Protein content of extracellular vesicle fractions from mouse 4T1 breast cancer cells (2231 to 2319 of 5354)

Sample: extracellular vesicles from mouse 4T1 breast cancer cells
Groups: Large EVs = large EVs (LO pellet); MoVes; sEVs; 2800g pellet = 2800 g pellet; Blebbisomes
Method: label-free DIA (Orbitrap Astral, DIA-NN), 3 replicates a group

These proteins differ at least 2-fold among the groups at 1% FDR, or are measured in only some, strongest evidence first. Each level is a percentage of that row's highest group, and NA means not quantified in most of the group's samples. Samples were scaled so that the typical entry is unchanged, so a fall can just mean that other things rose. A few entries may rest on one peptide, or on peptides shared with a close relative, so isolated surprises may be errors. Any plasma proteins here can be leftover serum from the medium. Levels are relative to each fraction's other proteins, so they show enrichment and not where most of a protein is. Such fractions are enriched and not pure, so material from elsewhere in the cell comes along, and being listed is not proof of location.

Ankfy1, Rabankyrin-5 [Q810B6]; Large EVs = 93, MoVes = 22, sEVs = 100, 2800g pellet = 41, Blebbisomes = 49
Rhou, Rho-related GTP-binding protein RhoU [Q9EQT3]; Large EVs = 17, MoVes = 34, sEVs = 100, 2800g pellet = 9, Blebbisomes = 20
Rnf157, E3 ubiquitin ligase Rnf157 [Q3TEL6]; Large EVs = 16, MoVes = 17, sEVs = 100, 2800g pellet = NA, Blebbisomes = 12
Ehd3, EH domain-containing protein 3 [Q9QXY6]; Large EVs = 20, MoVes = 8, sEVs = 100, 2800g pellet = 8, Blebbisomes = 11
Slc5a3, Sodium/myo-inositol cotransporter [Q9JKZ2]; Large EVs = 23, MoVes = 40, sEVs = 100, 2800g pellet = 26, Blebbisomes = 29
Tsn, Translin [Q62348]; Large EVs = 87, MoVes = 71, sEVs = 21, 2800g pellet = 100, Blebbisomes = 65
Osbp, Oxysterol-binding protein 1 [Q3B7Z2]; Large EVs = 100, MoVes = 15, sEVs = 42, 2800g pellet = 71, Blebbisomes = 34
Kcnk1, Potassium channel subfamily K member 1 [O08581]; Large EVs = 48, MoVes = 100, sEVs = 14, 2800g pellet = 89, Blebbisomes = 48
Ppp2ca, Serine/threonine-protein phosphatase 2A catalytic subunit alpha isoform [P63330]; Large EVs = 100, MoVes = 22, sEVs = 80, 2800g pellet = 80, Blebbisomes = 64
Myo5a, Unconventional myosin-Va [Q99104]; Large EVs = 100, MoVes = 20, sEVs = 54, 2800g pellet = 61, Blebbisomes = 51
Rab25, Ras-related protein Rab-25 [Q9WTL2]; Large EVs = 100, MoVes = 16, sEVs = 35, 2800g pellet = 61, Blebbisomes = 26
Ada, Adenosine deaminase [P03958]; Large EVs = 41, MoVes = 100, sEVs = 18, 2800g pellet = 37, Blebbisomes = 23
Aldh1a1, Aldehyde dehydrogenase 1A1 [P24549]; Large EVs = 8, MoVes = 100, sEVs = 6, 2800g pellet = 33, Blebbisomes = 39
Gls2, Glutaminase liver isoform, mitochondrial [Q571F8]; Large EVs = 10, MoVes = 100, sEVs = NA, 2800g pellet = 19, Blebbisomes = 88
Ctsw, Cathepsin W [P56203]; Large EVs = 14, MoVes = 72, sEVs = 100, 2800g pellet = 13, Blebbisomes = 23
Cav1, Caveolin-1 [P49817]; Large EVs = 24, MoVes = 69, sEVs = 16, 2800g pellet = 64, Blebbisomes = 100
Slc30a9, Proton-coupled zinc antiporter SLC30A9, mitochondrial [Q5IRJ6]; Large EVs = 20, MoVes = 100, sEVs = 41, 2800g pellet = 80, Blebbisomes = 76
H60b, Histocompatibility antigen 60b [B1B212]; Large EVs = 59, MoVes = 42, sEVs = 100, 2800g pellet = 100, Blebbisomes = 17
Stbd1, Starch-binding domain-containing protein 1 [Q8C7E7]; Large EVs = 24, MoVes = 100, sEVs = NA, 2800g pellet = 85, Blebbisomes = 15
Plxna1, Plexin-A1 [P70206]; Large EVs = 36, MoVes = 47, sEVs = 100, 2800g pellet = 38, Blebbisomes = 24
Abcf2, ATP-binding cassette sub-family F member 2 [Q99LE6]; Large EVs = 81, MoVes = 37, sEVs = 44, 2800g pellet = 21, Blebbisomes = 100
Mpst, 3-mercaptopyruvate sulfurtransferase [Q99J99]; Large EVs = 26, MoVes = 46, sEVs = 23, 2800g pellet = 40, Blebbisomes = 100
Lims1, LIM and senescent cell antigen-like-containing domain protein 1 [Q99JW4]; Large EVs = 44, MoVes = 11, sEVs = 100, 2800g pellet = 26, Blebbisomes = 26
Mybbp1a, Myb-binding protein 1A [Q7TPV4]; Large EVs = 59, MoVes = 10, sEVs = 100, 2800g pellet = 37, Blebbisomes = 91
Prorp, Mitochondrial ribonuclease P catalytic subunit [Q8JZY4]; Large EVs = 14, MoVes = 82, sEVs = NA, 2800g pellet = 26, Blebbisomes = 100
Wdr48, WD repeat-containing protein 48 [Q8BH57]; Large EVs = 42, MoVes = 100, sEVs = 62, 2800g pellet = 31, Blebbisomes = 25
Ptdss1, Phosphatidylserine synthase 1 [Q99LH2]; Large EVs = 18, MoVes = 81, sEVs = NA, 2800g pellet = 70, Blebbisomes = 100
Kpna4, Importin subunit alpha-3 [O35343]; Large EVs = 52, MoVes = 41, sEVs = 19, 2800g pellet = 62, Blebbisomes = 100
Bcar1, Breast cancer anti-estrogen resistance protein 1 [Q61140]; Large EVs = 31, MoVes = 46, sEVs = 74, 2800g pellet = 13, Blebbisomes = 100
Arfgap3, ADP-ribosylation factor GTPase-activating protein 3 [Q9D8S3]; Large EVs = 12, MoVes = NA, sEVs = NA, 2800g pellet = 76, Blebbisomes = 100
Cdk5, Cyclin-dependent kinase 5 [P49615]; Large EVs = 100, MoVes = 17, sEVs = 98, 2800g pellet = 37, Blebbisomes = 50
Pxylp1, 2-phosphoxylose phosphatase 1 [Q8BHA9]; Large EVs = 21, MoVes = 98, sEVs = 19, 2800g pellet = 100, Blebbisomes = 15
Fndc3b, Fibronectin type III domain-containing protein 3B [Q6NWW9]; Large EVs = 28, MoVes = 36, sEVs = 15, 2800g pellet = 9, Blebbisomes = 100
Drg1, Developmentally-regulated GTP-binding protein 1 [P32233]; Large EVs = 99, MoVes = 17, sEVs = 58, 2800g pellet = 100, Blebbisomes = 67
Prkar2a, cAMP-dependent protein kinase type II-alpha regulatory subunit [P12367]; Large EVs = 100, MoVes = 16, sEVs = 68, 2800g pellet = 77, Blebbisomes = 50
Furin, Furin [P23188]; Large EVs = 12, MoVes = 100, sEVs = 7, 2800g pellet = 25, Blebbisomes = 11
Psmb9, Proteasome subunit beta type-9 [O35522]; Large EVs = 69, MoVes = 21, sEVs = 96, 2800g pellet = 100, Blebbisomes = 9
Septin11, Septin-11 [Q8C1B7]; Large EVs = 90, MoVes = 27, sEVs = 32, 2800g pellet = 100, Blebbisomes = 63
Ptma, Prothymosin alpha [P26350]; Large EVs = 14, MoVes = 35, sEVs = 46, 2800g pellet = 4, Blebbisomes = 100
Mtrf1, Peptide chain release factor 1, mitochondrial [Q8K126]; Large EVs = 11, MoVes = 72, sEVs = NA, 2800g pellet = 12, Blebbisomes = 100
Dbn1, Drebrin [Q9QXS6]; Large EVs = 76, MoVes = 11, sEVs = 33, 2800g pellet = 20, Blebbisomes = 100
Arl1, ADP-ribosylation factor-like protein 1 [P61211]; Large EVs = 100, MoVes = 15, sEVs = 45, 2800g pellet = 62, Blebbisomes = 60
Eny2, Transcription and mRNA export factor ENY2 [Q9JIX0]; Large EVs = 58, MoVes = 14, sEVs = 29, 2800g pellet = 100, Blebbisomes = 41
Lrrc1, Leucine-rich repeat-containing protein 1 [Q80VQ1]; Large EVs = 55, MoVes = 22, sEVs = 95, 2800g pellet = 16, Blebbisomes = 100
Trpm4, Transient receptor potential cation channel subfamily M member 4 [Q7TN37]; Large EVs = 89, MoVes = 46, sEVs = 23, 2800g pellet = 100, Blebbisomes = 48
Exoc2, Exocyst complex component 2 [Q9D4H1]; Large EVs = 100, MoVes = 14, sEVs = 44, 2800g pellet = 75, Blebbisomes = 82
Mmgt1, ER membrane protein complex subunit 5 [Q8K273]; Large EVs = 17, MoVes = 26, sEVs = NA, 2800g pellet = 58, Blebbisomes = 100
Ids, Iduronate 2-sulfatase [Q08890]; Large EVs = 8, MoVes = 100, sEVs = NA, 2800g pellet = 14, Blebbisomes = 19
Nck1, SH2/SH3 adapter protein Nck1 [Q99M51]; Large EVs = 45, MoVes = 44, sEVs = 100, 2800g pellet = 15, Blebbisomes = 42
Coro1c, Coronin-1C [Q9WUM4]; Large EVs = 71, MoVes = 100, sEVs = 23, 2800g pellet = 48, Blebbisomes = 73
Cab39, Calcium-binding protein 39 [Q06138]; Large EVs = 40, MoVes = 100, sEVs = 66, 2800g pellet = 23, Blebbisomes = 55
Chpf, Chondroitin sulfate synthase 2 [Q6IQX7]; Large EVs = 10, MoVes = 100, sEVs = 40, 2800g pellet = 16, Blebbisomes = 54
Slc38a1, Sodium-coupled neutral amino acid symporter 1 [Q8K2P7]; Large EVs = 22, MoVes = 100, sEVs = 38, 2800g pellet = 33, Blebbisomes = 40
Rtcb, RNA-splicing ligase RtcB homolog [Q99LF4]; Large EVs = 75, MoVes = 12, sEVs = 100, 2800g pellet = 44, Blebbisomes = 41
Pml, Protein PML [Q60953]; Large EVs = 61, MoVes = NA, sEVs = 100, 2800g pellet = 39, Blebbisomes = 14
Atad1, Outer mitochondrial transmembrane helix translocase [Q9D5T0]; Large EVs = 51, MoVes = 47, sEVs = 6, 2800g pellet = 100, Blebbisomes = 60
Polr2c, DNA-directed RNA polymerase II subunit RPB3 [P97760]; Large EVs = 43, MoVes = 7, sEVs = 100, 2800g pellet = 31, Blebbisomes = 26
Pomk, Protein O-mannose kinase [Q3TUA9]; Large EVs = 9, MoVes = 100, sEVs = 6, 2800g pellet = 33, Blebbisomes = 19
Tial1, Nucleolysin TIAR [P70318]; Large EVs = 96, MoVes = 15, sEVs = 63, 2800g pellet = 100, Blebbisomes = 43
Lrp10, Low-density lipoprotein receptor-related protein 10 [Q7TQH7]; Large EVs = 15, MoVes = 56, sEVs = 66, 2800g pellet = 18, Blebbisomes = 100
Ubb, Polyubiquitin-B [P0CG49]; Large EVs = 6, MoVes = 14, sEVs = 100, 2800g pellet = NA, Blebbisomes = NA
Myo1e, Unconventional myosin-Ie [E9Q634]; Large EVs = 52, MoVes = 33, sEVs = 45, 2800g pellet = 21, Blebbisomes = 100
Kpna6, Importin subunit alpha-7 [O35345]; Large EVs = 75, MoVes = 11, sEVs = 46, 2800g pellet = 45, Blebbisomes = 100
Tmem237, Transmembrane protein 237 [Q3V0J1]; Large EVs = 24, MoVes = 100, sEVs = 38, 2800g pellet = 34, Blebbisomes = 9
Vps29, Vacuolar protein sorting-associated protein 29 [Q9QZ88]; Large EVs = 100, MoVes = 20, sEVs = 79, 2800g pellet = 47, Blebbisomes = 89
Tmod3, Tropomodulin-3 [Q9JHJ0]; Large EVs = 92, MoVes = 13, sEVs = 15, 2800g pellet = 100, Blebbisomes = 35
Cers5, Ceramide synthase 5 [Q9D6K9]; Large EVs = 22, MoVes = 100, sEVs = 7, 2800g pellet = 52, Blebbisomes = 65
Agpat1, 1-acyl-sn-glycerol-3-phosphate acyltransferase alpha [O35083]; Large EVs = 33, MoVes = 53, sEVs = 12, 2800g pellet = 76, Blebbisomes = 100
Luc7l, Putative RNA-binding protein Luc7-like 1 [Q9CYI4]; Large EVs = 40, MoVes = 16, sEVs = 100, 2800g pellet = 52, Blebbisomes = 10
Aup1, Lipid droplet-regulating VLDL assembly factor AUP1 [P70295]; Large EVs = 41, MoVes = 35, sEVs = 7, 2800g pellet = 81, Blebbisomes = 100
Calm1, Calmodulin-1 [P0DP26]; Large EVs = 41, MoVes = 100, sEVs = 24, 2800g pellet = 66, Blebbisomes = 42
Tmpo, Lamina-associated polypeptide 2, isoforms alpha/zeta [Q61033]; Large EVs = 93, MoVes = 14, sEVs = 53, 2800g pellet = 100, Blebbisomes = 44
Mthfs, 5-formyltetrahydrofolate cyclo-ligase [Q9D110]; Large EVs = 13, MoVes = 100, sEVs = 13, 2800g pellet = 15, Blebbisomes = 32
Erh, Enhancer of rudimentary homolog [P84089]; Large EVs = 100, MoVes = 17, sEVs = 51, 2800g pellet = 93, Blebbisomes = 73
Arhgap29, Rho GTPase-activating protein 29 [Q8CGF1]; Large EVs = 5, MoVes = NA, sEVs = NA, 2800g pellet = NA, Blebbisomes = 100
Slc25a26, Mitochondrial S-adenosylmethionine carrier protein [Q5U680]; Large EVs = 11, MoVes = 52, sEVs = NA, 2800g pellet = 81, Blebbisomes = 100
Clcn3, H(+)/Cl(-) exchange transporter 3 [P51791]; Large EVs = 30, MoVes = 100, sEVs = 19, 2800g pellet = 49, Blebbisomes = 35
Aprt, Adenine phosphoribosyltransferase [P08030]; Large EVs = 72, MoVes = 18, sEVs = 100, 2800g pellet = 38, Blebbisomes = 43
RtcA, RNA 3'-terminal phosphate cyclase [Q9D7H3]; Large EVs = 100, MoVes = 17, sEVs = 60, 2800g pellet = 29, Blebbisomes = 65
Gde1, Glycerophosphodiester phosphodiesterase 1 [Q9JL56]; Large EVs = 15, MoVes = 100, sEVs = 22, 2800g pellet = 47, Blebbisomes = 50
Ilf3, Interleukin enhancer-binding factor 3 [Q9Z1X4]; Large EVs = 100, MoVes = 21, sEVs = 75, 2800g pellet = 91, Blebbisomes = 33
Dctn1, Dynactin subunit 1 [O08788]; Large EVs = 100, MoVes = 24, sEVs = 47, 2800g pellet = 99, Blebbisomes = 63
Ndufaf3, NADH dehydrogenase [ubiquinone] 1 alpha subcomplex assembly factor 3 [Q9JKL4]; Large EVs = 13, MoVes = 100, sEVs = 7, 2800g pellet = 48, Blebbisomes = 66
Gpr89, Golgi pH regulator [Q8BS95]; Large EVs = 33, MoVes = 100, sEVs = 11, 2800g pellet = 81, Blebbisomes = 50
Akt1, RAC-alpha serine/threonine-protein kinase [P31750]; Large EVs = 100, MoVes = 55, sEVs = 77, 2800g pellet = 15, Blebbisomes = 74
Rnps1, RNA-binding protein with serine-rich domain 1 [Q99M28]; Large EVs = 19, MoVes = NA, sEVs = 100, 2800g pellet = 43, Blebbisomes = 12
U2af2, Splicing factor U2AF 65 kDa subunit [P26369]; Large EVs = 100, MoVes = 17, sEVs = 74, 2800g pellet = 65, Blebbisomes = 31
Ttc17, Tetratricopeptide repeat protein 17 [E9PVB5]; Large EVs = 11, MoVes = 100, sEVs = NA, 2800g pellet = 20, Blebbisomes = 34
Tcerg1, Transcription elongation regulator 1 [Q8CGF7]; Large EVs = 100, MoVes = 13, sEVs = 75, 2800g pellet = 70, Blebbisomes = 50